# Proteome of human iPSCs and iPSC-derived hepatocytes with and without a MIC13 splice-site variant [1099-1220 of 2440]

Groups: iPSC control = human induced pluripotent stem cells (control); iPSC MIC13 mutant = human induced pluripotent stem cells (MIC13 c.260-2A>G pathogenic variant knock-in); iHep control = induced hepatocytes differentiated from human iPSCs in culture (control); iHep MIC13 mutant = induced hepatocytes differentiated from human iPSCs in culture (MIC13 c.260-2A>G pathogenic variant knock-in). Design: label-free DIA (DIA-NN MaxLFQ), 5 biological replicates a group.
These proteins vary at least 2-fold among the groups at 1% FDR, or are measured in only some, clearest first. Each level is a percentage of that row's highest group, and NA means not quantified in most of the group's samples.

| Gene | Accession | Description | iPSC control | iPSC MIC13 mutant | iHep control | iHep MIC13 mutant |
| --- | --- | --- | --- | --- | --- | --- |
| VAPA | Q9P0L0 | Vesicle-associated membrane protein-associated protein A | 42 | 37 | 100 | 89 |
| EIF1AX | P47813 | Eukaryotic translation initiation factor 1A, X-chromosomal | 95 | 100 | 43 | 47 |
| MYL9 | P24844 | Myosin regulatory light polypeptide 9 | 32 | 40 | 76 | 100 |
| MTMR12 | Q9C0I1 | Myotubularin-related protein 12 | 95 | 100 | 40 | 37 |
| SIN3A | Q96ST3 | Paired amphipathic helix protein Sin3a | 100 | 95 | 42 | 51 |
| PPP5C | P53041 | Serine/threonine-protein phosphatase 5 | 75 | 100 | 41 | 42 |
| TUBB2B | Q9BVA1 | Tubulin beta-2B chain | 93 | 100 | 31 | 39 |
| VDAC1 | P21796 | Non-selective voltage-gated ion channel VDAC1 | 40 | 27 | 100 | 68 |
| NRDC | O43847 | Nardilysin | 79 | 100 | 42 | 40 |
| SEPTIN2 | Q15019 | Septin-2 | 39 | 48 | 100 | 94 |
| TTYH3 | Q9C0H2 | Protein tweety homolog 3 | 94 | 100 | 34 | 49 |
| RHPN2 | Q8IUC4 | Rhophilin-2 | 40 | 46 | 100 | 88 |
| PTBP3 | O95758 | Polypyrimidine tract-binding protein 3 | 56 | 44 | 100 | 87 |
| RPS20 | P60866 | Small ribosomal subunit protein uS10 | 98 | 100 | 40 | 46 |
| TMEM30A | Q9NV96 | Cell cycle control protein 50A | 53 | 47 | 97 | 100 |
| MAPK1 | P28482 | Mitogen-activated protein kinase 1 | 41 | 47 | 100 | 93 |
| GOPC | Q9HD26 | Golgi-associated PDZ and coiled-coil motif-containing protein | 63 | 44 | 100 | 93 |
| ARFGEF3 | Q5TH69 | Brefeldin A-inhibited guanine nucleotide-exchange protein 3 | 63 | 100 | 22 | NA |
| CTNND1 | O60716 | Catenin delta-1 | 56 | 45 | 100 | 93 |
| HEXIM2 | Q96MH2 | Protein HEXIM2 | 69 | 100 | 34 | 32 |
| TSPAN14 | Q8NG11 | Tetraspanin-14 | 36 | 38 | 100 | 89 |
| ILKAP | Q9H0C8 | Integrin-linked kinase-associated serine/threonine phosphatase 2C | 79 | 100 | 36 | 35 |
| LCMT1 | Q9UIC8 | Leucine carboxyl methyltransferase 1 | 74 | 100 | 36 | 40 |
| ENPP1 | P22413 | Ectonucleotide pyrophosphatase/phosphodiesterase family member 1 | 100 | 78 | 40 | 39 |
| RPS16 | P62249 | Small ribosomal subunit protein uS9 | 92 | 100 | 38 | 43 |
| ENTPD4 | Q9Y227 | Ectonucleoside triphosphate diphosphohydrolase 4 | 40 | 29 | 97 | 100 |
| WDR13 | Q9H1Z4 | WD repeat-containing protein 13 | 44 | 31 | 97 | 100 |
| MPHOSPH10 | O00566 | U3 small nucleolar ribonucleoprotein protein MPP10 | 100 | 70 | 36 | 26 |
| RRP1 | P56182 | Ribosomal RNA processing protein 1 homolog A | 100 | 98 | 31 | 29 |
| CEPT1 | Q9Y6K0 | Choline/ethanolaminephosphotransferase 1 | 41 | 39 | 100 | 94 |
| TXNL1 | O43396 | Thioredoxin-like protein 1 | 86 | 100 | 48 | 40 |
| SETDB1 | Q15047 | Histone-lysine N-methyltransferase SETDB1 | 100 | 97 | 42 | 45 |
| ARPC1B | O15143 | Actin-related protein 2/3 complex subunit 1B | 47 | 42 | 100 | 95 |
| EZR | P15311 | Ezrin | 50 | 42 | 100 | 91 |
| FARSB | Q9NSD9 | Phenylalanine--tRNA ligase beta subunit | 95 | 100 | 44 | 44 |
| CCDC86 | Q9H6F5 | Coiled-coil domain-containing protein 86 | 100 | 86 | 38 | 38 |
| RCHY1 | Q96PM5 | RING finger and CHY zinc finger domain-containing protein 1 | 79 | 100 | NA | 27 |
| USP9X | Q93008 | Ubiquitin carboxyl-terminal hydrolase 9X | 100 | 88 | 63 | 43 |
| UBAP2 | Q5T6F2 | Ubiquitin-associated protein 2 | 100 | 89 | 47 | 30 |
| MAD2L1 | Q13257 | Mitotic spindle assembly checkpoint protein MAD2A | 91 | 100 | 30 | 43 |
| RAB43 | Q86YS6 | Ras-related protein Rab-43 | 46 | 39 | 100 | 83 |
| NUP50 | Q9UKX7 | Nuclear pore complex protein Nup50 | 100 | 83 | 46 | 44 |
| ZNF12 | P17014 | Zinc finger protein 12 | 100 | 92 | 37 | 43 |
| PCSK5 | Q92824 | Proprotein convertase subtilisin/kexin type 5 | 74 | 25 | 78 | 100 |
| ALDOC | P09972 | Fructose-bisphosphate aldolase C | 39 | 51 | 96 | 100 |
| USP22 | Q9UPT9 | Ubiquitin carboxyl-terminal hydrolase 22 | 98 | 100 | 44 | 35 |
| LPCAT3 | Q6P1A2 | Lysophospholipid acyltransferase 5 | 32 | 38 | 100 | 95 |
| TPRG1L | Q5T0D9 | Tumor protein p63-regulated gene 1-like protein | 41 | 30 | 100 | 72 |
| CSRP1 | P21291 | Cysteine and glycine-rich protein 1 | 59 | 35 | 86 | 100 |
| SRC | P12931 | Proto-oncogene tyrosine-protein kinase Src | 38 | 43 | 87 | 100 |
| NOTCH3 | Q9UM47 | Neurogenic locus notch homolog protein 3 | 100 | 97 | 23 | 33 |
| TPRN | Q4KMQ1 | Taperin | 51 | 33 | 100 | 61 |
| RBM4 | Q9BWF3 | RNA-binding protein 4 | 100 | 87 | 43 | 44 |
| ATOX1 | O00244 | Copper transport protein ATOX1 | 30 | 41 | 72 | 100 |
| DDX52 | Q9Y2R4 | Probable ATP-dependent RNA helicase DDX52 | 100 | 78 | 47 | 36 |
| RAB34 | Q9BZG1 | Ras-related protein Rab-34 | 100 | 65 | 37 | 36 |
| STRAP | Q9Y3F4 | Serine-threonine kinase receptor-associated protein | 75 | 100 | 42 | 37 |
| PRRC2C | Q9Y520 | Protein PRRC2C | 95 | 100 | 51 | 46 |
| RDX | P35241 | Radixin | 42 | 48 | 100 | 99 |
| CCDC28A | Q8IWP9 | Coiled-coil domain-containing protein 28A | 42 | 28 | 74 | 100 |
| JAK1 | P23458 | Tyrosine-protein kinase JAK1 | 50 | 34 | 100 | 63 |
| SUPT16H | Q9Y5B9 | FACT complex subunit SPT16 | 65 | 100 | 31 | 44 |
| ARIH2 | O95376 | E3 ubiquitin-protein ligase ARIH2 | 77 | 100 | 33 | 38 |
| AKR7A2 | O43488 | Aflatoxin B1 aldehyde reductase member 2 | 37 | 51 | 85 | 100 |
| SNX4 | O95219 | Sorting nexin-4 | 32 | 32 | 100 | 90 |
| ANXA1 | P04083 | Annexin A1 | 42 | 10 | 96 | 100 |
| RAB4A | P20338 | Ras-related protein Rab-4A | 35 | 40 | 100 | 100 |
| IMPA2 | O14732 | Inositol monophosphatase 2 | NA | 30 | 100 | 73 |
| MGAT1 | P26572 | Alpha-1,3-mannosyl-glycoprotein 2-beta-N-acetylglucosaminyltransferase | 49 | 43 | 92 | 100 |
| ATP2B1 | P20020 | Plasma membrane calcium-transporting ATPase 1 | 48 | 42 | 95 | 100 |
| GIT1 | Q9Y2X7 | ARF GTPase-activating protein GIT1 | 96 | 100 | 35 | 44 |
| SRXN1 | Q9BYN0 | Sulfiredoxin-1 | 36 | 38 | 100 | 80 |
| TMEM161A | Q9NX61 | Transmembrane protein 161A | 100 | 93 | 37 | 49 |
| NUMA1 | Q14980 | Nuclear mitotic apparatus protein 1 | 89 | 100 | 39 | 51 |
| YIF1B | Q5BJH7 | Protein YIF1B | 47 | 36 | 100 | 94 |
| PDCD11 | Q14690 | Protein RRP5 homolog | 100 | 88 | 43 | 47 |
| KANK1 | Q14678 | KN motif and ankyrin repeat domain-containing protein 1 | 47 | 40 | 100 | 99 |
| FDPS | P14324 | Farnesyl pyrophosphate synthase | 75 | 100 | 40 | 40 |
| ESRP1 | Q6NXG1 | Epithelial splicing regulatory protein 1 | 100 | 89 | 46 | 45 |
| CENPB | P07199 | Major centromere autoantigen B | 100 | 80 | 41 | 33 |
| CEP170 | Q5SW79 | Centrosomal protein of 170 kDa | 98 | 100 | 40 | 37 |
| AS3MT | Q9HBK9 | Arsenite methyltransferase | 71 | 100 | 32 | 40 |
| CEP85L | Q5SZL2 | Centrosomal protein of 85 kDa-like | 23 | NA | NA | 100 |
| ZNF286A | Q9HBT8 | Zinc finger protein 286A | 93 | 100 | 19 | 28 |
| RILPL1 | Q5EBL4 | RILP-like protein 1 | 27 | 38 | 99 | 100 |
| DCPS | Q96C86 | m7GpppX diphosphatase | 75 | 100 | 36 | 34 |
| INF2 | Q27J81 | Inverted formin-2 | 43 | 44 | 97 | 100 |
| RAB10 | P61026 | Ras-related protein Rab-10 | 41 | 39 | 100 | 83 |
| SH3BGRL3 | Q9H299 | SH3 domain-binding glutamic acid-rich-like protein 3 | 28 | 43 | 85 | 100 |
| PSMG1 | O95456 | Proteasome assembly chaperone 1 | 89 | 100 | 38 | 38 |
| NLGN4X | Q8N0W4 | Neuroligin-4, X-linked | 82 | 100 | 28 | 29 |
| ARRB1 | P49407 | Beta-arrestin-1 | 100 | 37 | 85 | 68 |
| AKAP12 | Q02952 | A-kinase anchor protein 12 | 56 | 41 | 100 | 72 |
| RMDN3 | Q96TC7 | Regulator of microtubule dynamics protein 3 | 43 | 33 | 100 | 99 |
| STX5 | Q13190 | Syntaxin-5 | 45 | 46 | 100 | 99 |
| ITGA2 | P17301 | Integrin alpha-2 | 43 | 44 | 100 | 73 |
| ITGB5 | P18084 | Integrin beta-5 | 100 | 58 | 45 | 49 |
| UQCRFS1 | P47985 | Cytochrome b-c1 complex subunit Rieske, mitochondrial | 59 | 40 | 100 | 84 |
| GNA11 | P29992 | Guanine nucleotide-binding protein subunit alpha-11 | 55 | 42 | 90 | 100 |
| MSN | P26038 | Moesin | 42 | 62 | 96 | 100 |
| SEPHS1 | P49903 | Selenide, water dikinase 1 | 70 | 100 | 45 | 40 |
| PDIA4 | P13667 | Protein disulfide-isomerase A4 | 47 | 39 | 75 | 100 |
| ANXA7 | P20073 | Annexin A7 | 40 | 54 | 100 | 97 |
| CRELD2 | Q6UXH1 | Protein disulfide isomerase CRELD2 | 100 | 97 | 33 | 55 |
| GNL3L | Q9NVN8 | Guanine nucleotide-binding protein-like 3-like protein | 100 | 94 | 36 | 42 |
| DGLUCY | Q7Z3D6 | D-glutamate cyclase, mitochondrial | 42 | 44 | 89 | 100 |
| SDC2 | P34741 | Syndecan-2 | 55 | 33 | 96 | 100 |
| SCYL1 | Q96KG9 | N-terminal kinase-like protein | 40 | 44 | 100 | 84 |
| OLA1 | Q9NTK5 | Obg-like ATPase 1 | 83 | 100 | 44 | 50 |
| PARVA | Q9NVD7 | Alpha-parvin | 31 | 33 | 100 | 94 |
| STRBP | Q96SI9 | Spermatid perinuclear RNA-binding protein | 99 | 100 | 49 | 44 |
| COA6 | Q5JTJ3 | Cytochrome c oxidase assembly factor 6 homolog | 38 | 39 | 100 | 66 |
| EEF1A1/EEF1A1P5 | P68104 | Elongation factor 1-alpha 1 | 100 | 98 | 43 | 44 |
| L2HGDH | Q9H9P8 | L-2-hydroxyglutarate dehydrogenase, mitochondrial | 41 | 41 | 100 | 96 |
| PREPL | Q4J6C6 | Prolyl endopeptidase-like | 100 | 85 | 39 | 48 |
| GOLIM4 | O00461 | Golgi integral membrane protein 4 | 59 | 43 | 100 | 97 |
| ERVK-24/ERVK-10 | P63145 | Endogenous retrovirus group K member 24 Gag polyprotein | 100 | 23 | NA | NA |
| IFNGR1 | P15260 | Interferon gamma receptor 1 | 59 | 33 | 100 | 79 |
| KLC4 | Q9NSK0 | Kinesin light chain 4 | 37 | 58 | 98 | 100 |
| GAPDH | P04406 | Glyceraldehyde-3-phosphate dehydrogenase | 54 | 100 | 38 | 41 |
| EMG1 | Q92979 | Ribosomal RNA small subunit methyltransferase NEP1 | 100 | 79 | 45 | 40 |
| GTF2F2 | P13984 | General transcription factor IIF subunit 2 | 98 | 100 | 52 | 40 |